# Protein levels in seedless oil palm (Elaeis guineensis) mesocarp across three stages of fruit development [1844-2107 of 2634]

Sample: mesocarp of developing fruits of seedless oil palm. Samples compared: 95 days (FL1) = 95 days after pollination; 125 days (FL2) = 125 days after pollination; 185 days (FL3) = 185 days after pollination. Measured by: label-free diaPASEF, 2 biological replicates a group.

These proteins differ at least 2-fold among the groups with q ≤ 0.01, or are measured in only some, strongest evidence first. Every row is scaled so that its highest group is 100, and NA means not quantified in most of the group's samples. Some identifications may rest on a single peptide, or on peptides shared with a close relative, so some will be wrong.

| Id | Protein name | 95 days (FL1) | 125 days (FL2) | 185 days (FL3) |
| --- | --- | --- | --- | --- |
| ncbi_105040611 | XP_010915508.1 probable serine/threonine-protein kinase SIS8 | 100 | 43 | NA |
| ncbi_105047601 | XP_010924894.1 importin subunit beta-1 | 41 | 67 | 100 |
| ncbi_105052650 | XP_010931837.1 zinc finger CCCH domain-containing protein 13 | 100 | 66 | 33 |
| ncbi_105053670 | XP_010933227.1 LOW QUALITY PROTEIN: coiled-coil domain-containing protein 115 | 100 | 47 | 33 |
| ncbi_105039849 | XP_010914455.1 serine/arginine-rich splicing factor SR30 isoform X1 | NA | 39 | 100 |
| ncbi_105040237 | XP_010914972.1 profilin-2 | 100 | 82 | 46 |
| ncbi_105039239 | XP_010913619.1 RNA-binding protein with multiple splicing 2 | 100 | 97 | 44 |
| ncbi_105037001 | XP_010911013.2 deubiquitinase OTUD6B | 41 | 100 | 82 |
| ncbi_105044573 | XP_010920809.1 ran-binding protein 1 homolog b | 100 | 63 | 45 |
| ncbi_105056886 | XP_010937542.1 NADPH-dependent aldo-keto reductase, chloroplastic isoform X1 | 100 | 88 | 43 |
| ncbi_105033911 | XP_010907189.1 17.6 kDa class I heat shock protein | 94 | 100 | 34 |
| ncbi_105048426 | XP_010926057.1 aldehyde dehydrogenase family 2 member C4 | 45 | 100 | 37 |
| ncbi_105042377 | XP_010917855.1 inactive protein RESTRICTED TEV MOVEMENT 2 | 100 | 88 | 39 |
| ncbi_105050713 | XP_010929133.1 protein transport protein SEC13 homolog B | 42 | 66 | 100 |
| ncbi_105051669 | XP_029122509.1 LOW QUALITY PROTEIN: far upstream element-binding protein 2-like | 100 | 49 | 37 |
| ncbi_105061345 | XP_010943659.1 ELMO domain-containing protein C | NA | 33 | 100 |
| ncbi_105040616 | XP_010915515.1 phosphoenolpyruvate carboxylase, housekeeping isozyme | 45 | 52 | 100 |
| ncbi_105047677 | XP_010925018.1 glycine dehydrogenase (decarboxylating), mitochondrial | 36 | 100 | 89 |
| ncbi_105033948 | XP_010907235.1 40S ribosomal protein S8 | 100 | 39 | 38 |
| ncbi_105044383 | XP_010920552.1 uncharacterized protein At5g02240 | 98 | 100 | 46 |
| ncbi_105045682 | XP_010922352.1 uncharacterized protein OsI_027940 isoform X1 | 100 | 82 | 40 |
| ncbi_105046447 | XP_010923339.2 uncharacterized protein LOC105046447 | 100 | 73 | 46 |
| ncbi_105040443 | XP_010915267.1 receptor-like serine/threonine-protein kinase ALE2 isoform X1 | 100 | 32 | 47 |
| ncbi_105058903 | XP_010940274.1 probable adenylate kinase 1, chloroplastic | 100 | 39 | 42 |
| ncbi_105046001 | XP_010922767.1 uncharacterized aarF domain-containing protein kinase At5g05200, chloroplastic | 43 | 87 | 100 |
| ncbi_105041978 | XP_010917364.1 pectinesterase | 37 | 49 | 100 |
| ncbi_105054207 | XP_010933967.1 2-C-methyl-D-erythritol 2,4-cyclodiphosphate synthase, chloroplastic isoform X1 | 41 | 86 | 100 |
| ncbi_105045829 | XP_010922551.1 uncharacterized protein LOC105045829 isoform X1 | 85 | 100 | 37 |
| ncbi_105057776 | XP_010938772.2 probable prefoldin subunit 5 | 96 | 100 | 39 |
| ncbi_105055076 | XP_010935086.2 bifunctional protein FolD 4, chloroplastic | 43 | 41 | 100 |
| ncbi_105054019 | XP_010933690.2 flavin-containing monooxygenase FMO GS-OX-like 5 | 34 | 61 | 100 |
| ncbi_105045733 | XP_010922405.3 histone H2B | 100 | 36 | 52 |
| ncbi_105032029 | XP_010904662.1 uncharacterized oxidoreductase At1g06690, chloroplastic isoform X1 | 46 | 67 | 100 |
| ncbi_105037055 | XP_010911059.2 polyadenylate-binding protein RBP45 | 60 | 100 | 32 |
| ncbi_105035213 | XP_010908978.1 flowering time control protein FPA | 91 | 100 | 40 |
| ncbi_105061350 | XP_010943670.1 UBP1-associated protein 2A | 100 | 66 | 42 |
| ncbi_105049883 | XP_010927965.1 ER membrane protein complex subunit 4 | 40 | 44 | 100 |
| ncbi_105034440 | XP_029117459.1 peptidyl-prolyl cis-trans isomerase A1-like isoform X1 | 50 | 41 | 100 |
| ncbi_105054252 | XP_010934036.1 IAA-amino acid hydrolase ILR1-like 5 isoform X1 | 36 | 55 | 100 |
| ncbi_105050994 | XP_010929535.1 nascent polypeptide-associated complex subunit beta | 100 | 67 | 32 |
| ncbi_105047282 | XP_010924445.1 LOW QUALITY PROTEIN: protein KINESIN LIGHT CHAIN-RELATED 1 | 34 | 53 | 100 |
| ncbi_105035832 | XP_010910159.1 acyl transferase 4 | 39 | 39 | 100 |
| ncbi_105053892 | XP_010933528.1 dynamin-related protein 1E | 41 | 70 | 100 |
| ncbi_105042975 | XP_010918668.1 heavy metal-associated isoprenylated plant protein 3 isoform X1 | 100 | 43 | 35 |
| ncbi_105034302 | XP_010907705.1 heterogeneous nuclear ribonucleoprotein 1 isoform X1 | 33 | 100 | 78 |
| ncbi_105036427 | XP_010910498.1 phospholipase SGR2 isoform X1 | 100 | 47 | 35 |
| ncbi_105051182 | XP_019708342.1 norbelladine 4'-O-methyltransferase | 41 | 68 | 100 |
| ncbi_105052178 | XP_010931214.1 ultraviolet-B receptor UVR8 isoform X1 | 100 | 85 | 39 |
| ncbi_105049674 | XP_029122520.1 universal stress protein PHOS32 isoform X1 | 85 | 100 | 39 |
| ncbi_105051678 | XP_010930514.1 chloride channel protein CLC-c | NA | 36 | 100 |
| ncbi_105052868 | XP_010932148.1 cinnamoyl-CoA reductase 1 | 74 | 100 | 36 |
| ncbi_105048129 | XP_010925637.2 SCAR-like protein 2 | 60 | 46 | 100 |
| ncbi_105039793 | XP_010914368.1 histone H2AX | 100 | 46 | 66 |
| ncbi_105059533 | XP_010941161.1 uncharacterized protein LOC105059533 isoform X1 | 41 | 56 | 100 |
| ncbi_105046323 | XP_010923184.1 7-deoxyloganetic acid glucosyltransferase | 39 | 100 | 52 |
| ncbi_105034922 | XP_010908558.2 adenosylhomocysteinase | 45 | 62 | 100 |
| ncbi_105034148 | XP_010907497.1 caffeoylshikimate esterase | 56 | 41 | 100 |
| ncbi_105042395 | XP_010917882.1 EEF1A lysine methyltransferase 1 isoform X1 | 100 | 81 | 39 |
| ncbi_105049549 | XP_010927528.1 chaperone protein ClpB3, mitochondrial | 86 | 100 | 43 |
| ncbi_105056491 | XP_010937010.1 protein NRT1/ PTR FAMILY 8.3 | NA | 35 | 100 |
| ncbi_105036823 | XP_010910856.1 epoxide hydrolase 1, partial | 38 | 45 | 100 |
| ncbi_105054864 | XP_010934791.1 uncharacterized protein LOC105054864 | 41 | 100 | 46 |
| ncbi_105041339 | XP_010916574.1 eukaryotic translation initiation factor 5B isoform X1 | 100 | 56 | 42 |
| ncbi_105050978 | XP_010929518.1 tyrosyl-DNA phosphodiesterase 2 isoform X1 | 100 | 82 | 33 |
| ncbi_105059412 | XP_010941001.1 GDP-mannose 4,6 dehydratase 1 | 38 | 71 | 100 |
| ncbi_105054975 | XP_029123393.1 uncharacterized protein LOC105054975 isoform X1 | 58 | 43 | 100 |
| ncbi_105033829 | XP_029117241.1 THO complex subunit 4A isoform X1 | 88 | 100 | 47 |
| ncbi_105046013 | XP_010922789.1 26S proteasome regulatory subunit 6B homolog | 46 | 97 | 100 |
| ncbi_105045400 | XP_010921968.1 isoleucine--tRNA ligase, cytoplasmic isoform X1 | 40 | 64 | 100 |
| ncbi_105040000 | XP_010914662.1 tetratricopeptide repeat protein 1 | 100 | 76 | 44 |
| ncbi_105049038 | XP_010926874.1 40S ribosomal protein S25 | 100 | 38 | 51 |
| ncbi_105047886 | XP_029121249.1 uncharacterized protein LOC105047886 isoform X1 | NA | 38 | 100 |
| ncbi_105059559 | XP_010941189.1 ras-related protein RABH1b isoform X1 | 46 | 47 | 100 |
| ncbi_105037304 | XP_010911289.1 probable flavin-containing monooxygenase 1 | 41 | 100 | 91 |
| ncbi_105053234 | XP_010932629.1 aspartic proteinase NANA, chloroplast-like | 50 | 44 | 100 |
| ncbi_105047603 | XP_010924897.1 probable protein phosphatase 2C 5 | NA | 100 | 42 |
| ncbi_105037013 | XP_010911019.1 acyl transferase 5 | 56 | 47 | 100 |
| ncbi_105045962 | XP_010922726.1 DNA damage-repair/toleration protein DRT102 | 100 | 79 | 43 |
| ncbi_105059277 | XP_010940822.1 histone-lysine N-methyltransferase SETD1B | 50 | 40 | 100 |
| ncbi_105057937 | XP_010938962.1 mitochondrial outer membrane protein porin 5 | 46 | 60 | 100 |
| ncbi_105034997 | XP_010908676.1 alpha-humulene synthase isoform X1 | 100 | 40 | NA |
| ncbi_105061064 | XP_010943307.1 uncharacterized protein LOC105061064 | 38 | 45 | 100 |
| ncbi_105031971 | XP_010904579.1 electron transfer flavoprotein subunit beta, mitochondrial isoform X1 | 41 | 47 | 100 |
| ncbi_105050075 | XP_010928237.1 pyrophosphate--fructose 6-phosphate 1-phosphotransferase subunit beta | 41 | 68 | 100 |
| ncbi_105046458 | XP_010923360.1 DNA-binding protein DDB_G0278111 | 100 | 63 | 36 |
| ncbi_105033306 | XP_010906346.1 probable pinoresinol-lariciresinol reductase 3 isoform X1 | 35 | 61 | 100 |
| ncbi_105034081 | XP_010907405.1 UPF0051 protein in atpA 3'region | 41 | 87 | 100 |
| ncbi_105039431 | XP_010913868.1 pyrophosphate--fructose 6-phosphate 1-phosphotransferase subunit alpha | 44 | 86 | 100 |
| ncbi_105051594 | XP_010930425.1 ras-related protein RABA2a | 46 | 36 | 100 |
| ncbi_105046352 | XP_010923218.2 uncharacterized protein At2g39795, mitochondrial | 100 | 77 | 44 |
| ncbi_105041258 | XP_010916442.1 probable calcium-binding protein CML18 | 100 | 63 | 47 |
| ncbi_105047775 | XP_010925150.1 uncharacterized protein LOC105047775 isoform X1 | 100 | 93 | 40 |
| ncbi_105050855 | XP_010929349.1 uncharacterized protein LOC105050855 | NA | 42 | 100 |
| ncbi_105059736 | XP_010941452.1 glutamate--tRNA ligase, cytoplasmic | 45 | 79 | 100 |
| ncbi_105061136 | XP_010943403.1 glycerol-3-phosphate dehydrogenase SDP6, mitochondrial | 47 | 38 | 100 |
| ncbi_105050088 | XP_010928258.1 homeobox protein knotted-1-like 13 isoform X1 | 45 | 100 | 40 |
| ncbi_105058157 | XP_010939294.1 AP-3 complex subunit sigma | 65 | 37 | 100 |
| ncbi_105053779 | XP_019709384.1 probable 26S proteasome non-ATPase regulatory subunit 3 isoform X1 | 43 | 43 | 100 |
| ncbi_105051528 | XP_010930319.1 2-dehydro-3-deoxyphosphooctonate aldolase | 100 | 63 | 46 |
| ncbi_105042554 | XP_010918125.1 uncharacterized protein LOC105042554 isoform X1 | NA | 41 | 100 |
| ncbi_105032359 | XP_010905100.1 heavy metal-associated isoprenylated plant protein 39 | 100 | 37 | 93 |
| ncbi_105055159 | XP_010935204.1 cytochrome P450 71A1 isoform X1 | 100 | 35 | NA |
| ncbi_105043960 | XP_010920011.1 protein AE7 isoform X1 | 34 | 85 | 100 |
| ncbi_105053761 | XP_010933338.1 E3 ubiquitin-protein ligase UPL3 | 41 | 98 | 100 |
| ncbi_105055094 | XP_010935109.1 1-Cys peroxiredoxin | 100 | 38 | 56 |
| ncbi_105038113 | XP_010912111.1 sericin 1 | 100 | 48 | 39 |
| ncbi_105061006 | XP_010943217.1 gallate 1-beta-glucosyltransferase | 64 | 39 | 100 |
| ncbi_105044145 | XP_010920252.1 hexokinase-2, chloroplastic | 44 | 44 | 100 |
| ncbi_105052319 | XP_010931397.1 uncharacterized protein LOC105052319 | 38 | 60 | 100 |
| ncbi_105055039 | XP_019709780.1 LOW QUALITY PROTEIN: probable linoleate 9S-lipoxygenase 5 | 100 | 38 | NA |
| ncbi_105058401 | XP_010939627.1 endoplasmic reticulum-Golgi intermediate compartment protein 3 | 46 | 71 | 100 |
| ncbi_105061440 | XP_010943783.1 protein ABHD11 | 56 | 42 | 100 |
| ncbi_105050384 | XP_010928676.1 plasma membrane ATPase isoform X1 | 47 | 62 | 100 |
| ncbi_105034771 | XP_010908347.2 cinnamoyl-CoA reductase 2 isoform X1 | 33 | 71 | 100 |
| ncbi_105057584 | XP_010938535.1 phospholipase A1-Igamma1, chloroplastic | NA | 36 | 100 |
| ncbi_105038886 | XP_010913108.1 40S ribosomal protein S8 isoform X1 | 100 | 47 | 41 |
| ncbi_105057104 | XP_010937863.1 glutamate--cysteine ligase A, chloroplastic | 41 | 38 | 100 |
| ncbi_105060863 | XP_010943016.1 tuliposide A-converting enzyme 2, chloroplastic | 47 | 82 | 100 |
| ncbi_105052244 | XP_010931297.1 paramyosin | 41 | 80 | 100 |
| ncbi_105036153 | XP_010910204.1 probable carboxylesterase 15 | 91 | 100 | 36 |
| ncbi_105042448 | XP_010917973.1 glucan endo-1,3-beta-glucosidase 11 | 100 | 52 | 39 |
| ncbi_105050267 | XP_010928523.1 gallate 1-beta-glucosyltransferase | 100 | 45 | NA |
| ncbi_105045047 | XP_010921509.1 universal stress protein PHOS32 | 38 | 100 | NA |
| ncbi_105046081 | XP_010922880.1 zinc finger protein VAR3, chloroplastic | 93 | 100 | 36 |
| ncbi_105033127 | XP_010906097.1 pre-mRNA-processing protein 40C | 100 | 59 | 36 |
| ncbi_105049681 | XP_010927719.1 60S ribosomal protein L17 | 100 | 43 | 44 |
| ncbi_105040848 | XP_010915873.1 chaperone protein ClpB1 | 73 | 100 | 46 |
| ncbi_105054203 | XP_010933963.1 60S ribosomal protein L15 | 95 | 42 | 100 |
| ncbi_105042431 | XP_019704858.1 nuclear pore complex protein NUP1 isoform X1 | 100 | 56 | 41 |
| ncbi_105035857 | XP_019703020.1 small nuclear ribonucleoprotein-associated protein B | 100 | 58 | 38 |
| ncbi_105060815 | XP_010942948.1 multiple organellar RNA editing factor 2, chloroplastic isoform X1 | 87 | 100 | 44 |
| ncbi_105042697 | XP_010918294.1 pyrophosphate-energized membrane proton pump 3 isoform X1 | 42 | 46 | 100 |
| ncbi_105043676 | XP_010919627.1 60S ribosomal protein L15 | 97 | 47 | 100 |
| ncbi_105054277 | XP_010934071.1 long chain base biosynthesis protein 1b | 39 | 55 | 100 |
| ncbi_105040994 | XP_010916067.1 uncharacterized protein LOC105040994 | 74 | 100 | 40 |
| ncbi_105049466 | XP_019707608.1 LOW QUALITY PROTEIN: 25.3 kDa vesicle transport protein-like | 50 | 40 | 100 |
| ncbi_105052493 | XP_010931624.2 dephospho-CoA kinase isoform X1 | 100 | 42 | 71 |
| ncbi_105055760 | XP_010936034.1 uncharacterized protein LOC105055760 | 100 | 38 | 53 |
| ncbi_105045712 | XP_010922381.1 histone H2B.11 | 100 | 39 | 43 |
| ncbi_105048364 | XP_010925966.1 RNA-binding KH domain-containing protein RCF3 isoform X1 | 100 | 34 | 72 |
| ncbi_105047110 | XP_010924222.1 peptidyl-prolyl cis-trans isomerase CYP38, chloroplastic | 100 | 79 | 45 |
| ncbi_105061135 | XP_010943402.1 lactoylglutathione lyase | 100 | 82 | 47 |
| ncbi_105046777 | XP_010923797.1 protease Do-like 5, chloroplastic isoform X1 | 100 | 70 | 35 |
| ncbi_105040716 | XP_010915675.1 rhodanese-like domain-containing protein 4, chloroplastic | 100 | 45 | NA |
| ncbi_105041843 | XP_010917193.1 uncharacterized protein LOC105041843 | 59 | 34 | 100 |
| ncbi_105050668 | XP_010929081.1 H/ACA ribonucleoprotein complex subunit 2-like protein | 100 | 82 | 42 |
| ncbi_114912592 | XP_019711265.1 protein DMR6-LIKE OXYGENASE 2-like | 100 | 83 | 38 |
| ncbi_105042904 | XP_029119755.1 LOW QUALITY PROTEIN: UDP-N-acetylmuramoyl-L-alanyl-D-glutamate--2,6-diaminopimelate ligase MurE homolog, chloroplastic | 64 | 100 | 44 |
| ncbi_105059378 | XP_010940958.1 heterogeneous nuclear ribonucleoprotein Q | 85 | 100 | 43 |
| ncbi_105043515 | XP_010919392.1 protein CHAPERONE-LIKE PROTEIN OF POR1, chloroplastic | 35 | 38 | 100 |
| ncbi_105045809 | XP_010922513.2 uncharacterized protein LOC105045809 | 100 | 38 | NA |
| ncbi_105052555 | XP_010931696.1 probable polygalacturonase | 100 | 81 | 44 |
| ncbi_105052531 | XP_010931667.1 exocyst complex component SEC15B | 35 | 63 | 100 |
| ncbi_105048728 | XP_019707419.1 oxysterol-binding protein-related protein 1C isoform X1 | NA | 43 | 100 |
| ncbi_105050087 | XP_010928256.1 chaperone protein dnaJ A7A, chloroplastic | 45 | 62 | 100 |
| ncbi_105049521 | XP_010927486.1 LOW QUALITY PROTEIN: restin homolog | 38 | 78 | 100 |
| ncbi_105043458 | XP_010919308.1 RNA-binding protein 1 isoform X1 | 86 | 100 | 37 |
| ncbi_105060509 | XP_010942549.1 110 kDa U5 small nuclear ribonucleoprotein component CLO | 41 | 80 | 100 |
| ncbi_105035631 | XP_010909545.1 uncharacterized protein LOC105035631 isoform X1 | 100 | 84 | 39 |
| ncbi_105046720 | XP_010923699.1 endoplasmic reticulum-Golgi intermediate compartment protein 3 isoform X1 | 48 | 44 | 100 |
| ncbi_105051697 | XP_010930555.1 cullin-associated NEDD8-dissociated protein 1 | NA | 40 | 100 |
| ncbi_105041026 | XP_010916118.1 DNA-binding protein DDB_G0278111 | 100 | 35 | 42 |
| ncbi_105040694 | XP_010915650.1 uncharacterized protein LOC105040694 isoform X1 | 100 | 58 | 48 |
| ncbi_105060748 | XP_010942879.1 heterogeneous nuclear ribonucleoprotein 1 | 74 | 100 | 47 |
| ncbi_105057235 | XP_029124000.1 ABC transporter B family member 25, mitochondrial isoform X1 | 39 | 51 | 100 |
| ncbi_105034855 | XP_010908473.1 thymidine kinase a | 37 | 100 | 63 |
| ncbi_105057716 | XP_010938712.1 probable nucleolar protein 5-2 | 100 | 66 | 41 |
| ncbi_105059616 | XP_010941286.1 peptidyl-prolyl cis-trans isomerase CYP19-1 | 100 | 48 | 52 |
| ncbi_105052833 | XP_010932084.1 plant UBX domain-containing protein 4 | 100 | 61 | 45 |
| ncbi_105059042 | XP_010940485.1 dihydroxy-acid dehydratase, chloroplastic | 59 | 48 | 100 |
| ncbi_105049269 | XP_010927169.1 UDP-N-acetylglucosamine transferase subunit ALG13 homolog isoform X1 | 89 | 100 | 37 |
| ncbi_105033726 | XP_010906932.1 signal recognition particle 9 kDa protein | 100 | 81 | 44 |
| ncbi_105047390 | XP_010924612.2 phosphoenolpyruvate carboxylase 2 | 49 | 46 | 100 |
| ncbi_105047635 | XP_029121560.1 probable transmembrane ascorbate ferrireductase 2 | 42 | NA | 100 |
| ncbi_105051770 | XP_010930670.1 protein disulfide-isomerase | 100 | 80 | 48 |
| ncbi_105034762 | XP_010908336.1 guanosine nucleotide diphosphate dissociation inhibitor 1 | 41 | 99 | 100 |
| ncbi_105048908 | XP_010926697.1 serine carboxypeptidase-like 50 | 79 | 100 | 46 |
| ncbi_105055981 | XP_010936331.1 40S ribosomal protein S19-3 | 100 | 63 | 37 |
| ncbi_105053704 | XP_010933261.1 eukaryotic translation initiation factor 3 subunit J isoform X1 | 100 | 64 | 44 |
| ncbi_105057156 | NP_001306843.1 UDP-arabinopyranose mutase 1 | 42 | 69 | 100 |
| ncbi_105048052 | XP_010925541.1 receptor-like protein kinase HSL1 | 47 | 100 | 33 |
| ncbi_105035375 | XP_010909225.1 5-methyltetrahydropteroyltriglutamate--homocysteine methyltransferase 1 | 65 | 48 | 100 |
| ncbi_105055289 | XP_010935376.1 ras-related protein RHN1 isoform X1 | 43 | 70 | 100 |
| ncbi_105040025 | XP_010914702.1 ubiquitin-40S ribosomal protein S27a isoform X1 | 100 | 37 | NA |
| ncbi_105056466 | XP_010936977.1 alpha/beta hydrolase domain-containing protein WAV2 isoform X1 | 41 | 51 | 100 |
| ncbi_105053242 | XP_010932638.1 GDT1-like protein 5 | NA | 35 | 100 |
| ncbi_105058717 | XP_010940036.1 histidinol-phosphate aminotransferase, chloroplastic | 34 | 57 | 100 |
| ncbi_105041834 | XP_010917183.1 germin-like protein 8-14 | 100 | 41 | 65 |
| ncbi_105055014 | XP_010935002.1 uncharacterized protein LOC105055014 | 34 | 67 | 100 |
| ncbi_105057144 | XP_010937928.1 protein G1-like7 | 34 | 100 | 50 |
| ncbi_105039594 | XP_010914094.1 eukaryotic translation initiation factor 3 subunit G | 93 | 100 | 44 |
| ncbi_105061128 | XP_010943392.1 upstream activation factor subunit spp27 | 100 | 82 | 45 |
| ncbi_105056937 | XP_010937621.1 E3 ubiquitin-protein ligase PRT6 isoform X1 | NA | 41 | 100 |
| ncbi_105036939 | XP_010910956.1 serine racemase, partial | 39 | 44 | 100 |
| ncbi_105034086 | XP_010907411.1 ERBB-3 BINDING PROTEIN 1 | 100 | 87 | 45 |
| ncbi_105039079 | XP_010913371.1 homeobox protein knotted-1-like 11 isoform X1 | 72 | 100 | 36 |
| ncbi_105058809 | XP_010940159.1 isocitrate dehydrogenase | 37 | 36 | 100 |
| ncbi_105060683 | XP_010942782.1 ADP-ribosylation factor-like protein 8a | 61 | 41 | 100 |
| ncbi_105057116 | XP_010937888.1 ran-binding protein 1 homolog b | 100 | 59 | 46 |
| ncbi_105058325 | XP_029124256.1 NAP1-related protein 2 isoform X1 | 90 | 100 | 42 |
| ncbi_105058859 | XP_010940219.1 DNA-binding protein MNB1B | 89 | 100 | 42 |
| ncbi_105053693 | XP_010933248.1 LOW QUALITY PROTEIN: conserved oligomeric Golgi complex subunit 6 | 36 | 70 | 100 |
| ncbi_105058266 | XP_010939452.1 protein transport protein SEC23 | 36 | 42 | 100 |
| ncbi_105047820 | XP_010925209.1 phospholipase D alpha 1 | 73 | 48 | 100 |
| ncbi_105032307 | XP_010905019.1 heat shock 70 kDa protein | 100 | 35 | 92 |
| ncbi_105039708 | XP_019704086.1 haloacid dehalogenase-like hydrolase domain-containing protein 3 isoform X1 | 54 | 45 | 100 |
| ncbi_105048980 | XP_010926805.1 la protein 1 | 100 | 91 | 43 |
| ncbi_105033932 | XP_010907219.1 putative uncharacterized protein YDL057W | 100 | 45 | 44 |
| ncbi_105055465 | XP_010935583.1 coiled-coil domain-containing protein 12 | 100 | 51 | 43 |
| ncbi_105044982 | XP_010921408.1 uncharacterized protein LOC105044982 | 46 | 56 | 100 |
| ncbi_105057402 | XP_010938316.1 pseudouridylate synthase 7 homolog | 81 | 100 | 37 |
| ncbi_105051939 | XP_010930891.1 ubiquitin-fold modifier 1 | 100 | 46 | 53 |
| ncbi_105053002 | XP_010932300.1 nucleoside diphosphate kinase 2, chloroplastic isoform X1 | 49 | 38 | 100 |
| ncbi_105053212 | XP_029122884.1 14-3-3-like protein isoform X1 | 100 | 93 | 48 |
| ncbi_105052972 | XP_010932264.1 28 kDa ribonucleoprotein, chloroplastic | 81 | 100 | 47 |
| ncbi_105050512 | XP_010928866.1 ADP,ATP carrier protein 1, mitochondrial | 58 | 47 | 100 |
| ncbi_105058623 | XP_010939907.1 60S ribosomal protein L27a-3 | 100 | 49 | 40 |
| ncbi_105050389 | XP_010928688.1 probable NAD(P)H dehydrogenase (quinone) FQR1-like 1 | 100 | 47 | 53 |
| ncbi_105039830 | XP_010914420.1 uncharacterized protein LOC105039830 | 40 | 100 | 72 |
| ncbi_105033411 | XP_010906497.1 protein TRIGALACTOSYLDIACYLGLYCEROL 3, chloroplastic isoform X1 | 39 | NA | 100 |
| ncbi_105059954 | XP_010941799.1 uncharacterized protein LOC105059954 isoform X1 | 43 | 100 | 68 |
| ncbi_105058161 | XP_010939297.1 glycine-rich RNA-binding protein GRP2A | 47 | 100 | 51 |
| ncbi_105045968 | XP_010922730.1 pentatricopeptide repeat-containing protein At5g15300 | 78 | 100 | 39 |
| ncbi_105044713 | XP_010921000.1 NADH dehydrogenase [ubiquinone] 1 alpha subcomplex subunit 8-A | 100 | 77 | 45 |
| ncbi_105055377 | XP_010935461.1 eukaryotic initiation factor 4A-3 | 45 | 57 | 100 |
| ncbi_105045104 | XP_029120385.1 phospholipid-transporting ATPase 1 isoform X3 | NA | 41 | 100 |
| ncbi_105059393 | XP_010940969.1 probable calcium-binding protein CML7 | 100 | 55 | 44 |
| ncbi_105056322 | XP_010936783.1 paired amphipathic helix protein Sin3-like 4 | 100 | 52 | 36 |
| ncbi_105050431 | XP_010928748.1 glucan endo-1,3-beta-glucosidase 6 | 94 | 100 | 44 |
| ncbi_105051526 | XP_010930317.1 6,7-dimethyl-8-ribityllumazine synthase, chloroplastic | 100 | 46 | 70 |
| ncbi_105060244 | XP_010942161.1 uncharacterized protein LOC105060244 isoform X1 | 43 | 48 | 100 |
| ncbi_105035668 | XP_010909610.1 protein LTV1 homolog | 100 | 46 | NA |
| ncbi_105038668 | XP_010912845.1 succinate dehydrogenase subunit 5, mitochondrial isoform X1 | 100 | 50 | 40 |
| ncbi_105059085 | XP_019710996.1 sec-independent protein translocase protein TATB, chloroplastic isoform X1 | 94 | 100 | 43 |
| ncbi_105049806 | XP_010927868.1 KH domain-containing protein At1g09660/At1g09670 | 38 | 54 | 100 |
| ncbi_105059936 | XP_010941762.1 sucrose-phosphatase 2 | 41 | 83 | 100 |
| ncbi_105054232 | XP_010934011.1 HIPL1 protein | 100 | 63 | 39 |
| ncbi_105056597 |  | 46 | 51 | 100 |
| ncbi_105052739 | XP_010931974.1 long chain acyl-CoA synthetase 6, peroxisomal isoform X1 | 36 | 64 | 100 |
| ncbi_105057484 | XP_010938410.1 uncharacterized protein LOC105057484 | 100 | 41 | 43 |
| ncbi_105032148 | XP_010904815.1 uncharacterized protein LOC105032148 | 100 | 64 | 39 |
| ncbi_105048302 | XP_029121360.1 serine/arginine repetitive matrix protein 1 isoform X1 | 100 | 45 | NA |
| ncbi_105059019 | XP_010940451.1 K(+) efflux antiporter 2, chloroplastic | 40 | 69 | 100 |
| ncbi_105058543 | XP_010939796.1 malate dehydrogenase, chloroplastic | 38 | 52 | 100 |
| ncbi_105034814 | XP_029117560.1 aspartic proteinase-like protein 2 isoform X1 | 100 | 67 | 40 |
| ncbi_105058632 | XP_010939917.1 stress enhanced protein 1, chloroplastic | 100 | 49 | 35 |
| ncbi_105036417 | XP_010910483.2 general transcription factor IIE subunit 1 | 100 | 91 | 40 |
| ncbi_105056367 | XP_010936839.1 non-functional NADPH-dependent codeinone reductase 2 | 45 | 100 | 42 |
| ncbi_105033880 | XP_010907148.1 copper transport protein ATX1 isoform X1 | 100 | 45 | 64 |
| ncbi_105043312 | XP_010919113.1 mitogen-activated protein kinase 2 | 70 | 42 | 100 |
| ncbi_105047197 | XP_010924318.2 uncharacterized protein LOC105047197 isoform X1 | 100 | 60 | 41 |
| ncbi_105037348 | XP_010925610.2 aspartate aminotransferase, mitochondrial | 42 | 65 | 100 |
| ncbi_105052722 | XP_010931947.1 uncharacterized protein LOC105052722 | 100 | 55 | 44 |
| ncbi_105057839 | XP_010938847.1 probable cytochrome P450 313a4 isoform X1 | NA | 39 | 100 |
| ncbi_105039853 | XP_010914459.1 60S ribosomal protein L22-2 | 100 | 88 | 46 |
| ncbi_105049008 | XP_010926845.1 uncharacterized protein LOC105049008 isoform X1 | 42 | 39 | 100 |
| ncbi_105057651 | XP_010938624.1 protein DELETION OF SUV3 SUPPRESSOR 1(I) | 73 | 47 | 100 |
| ncbi_105049914 | XP_019707853.1 proteasome activator subunit 4 isoform X1 | NA | 42 | 100 |
| ncbi_105043639 | XP_010919566.1 uncharacterized protein LOC105043639 | 100 | 72 | 41 |
| ncbi_105052693 | XP_010931905.1 external alternative NAD(P)H-ubiquinone oxidoreductase B3, mitochondrial isoform X1 | 47 | 43 | 100 |
| ncbi_105041885 | XP_010917249.1 uncharacterized protein DDB_G0283697 | 100 | 49 | 37 |
| ncbi_105043804 | XP_010919821.1 mitochondrial pyruvate carrier 4 isoform X1 | 73 | 36 | 100 |
| ncbi_105048706 | XP_010926423.3 smoothelin-like | 100 | 61 | 41 |
| ncbi_105037249 | XP_010911241.1 LOW QUALITY PROTEIN: ubinuclein-1 | 100 | 59 | 37 |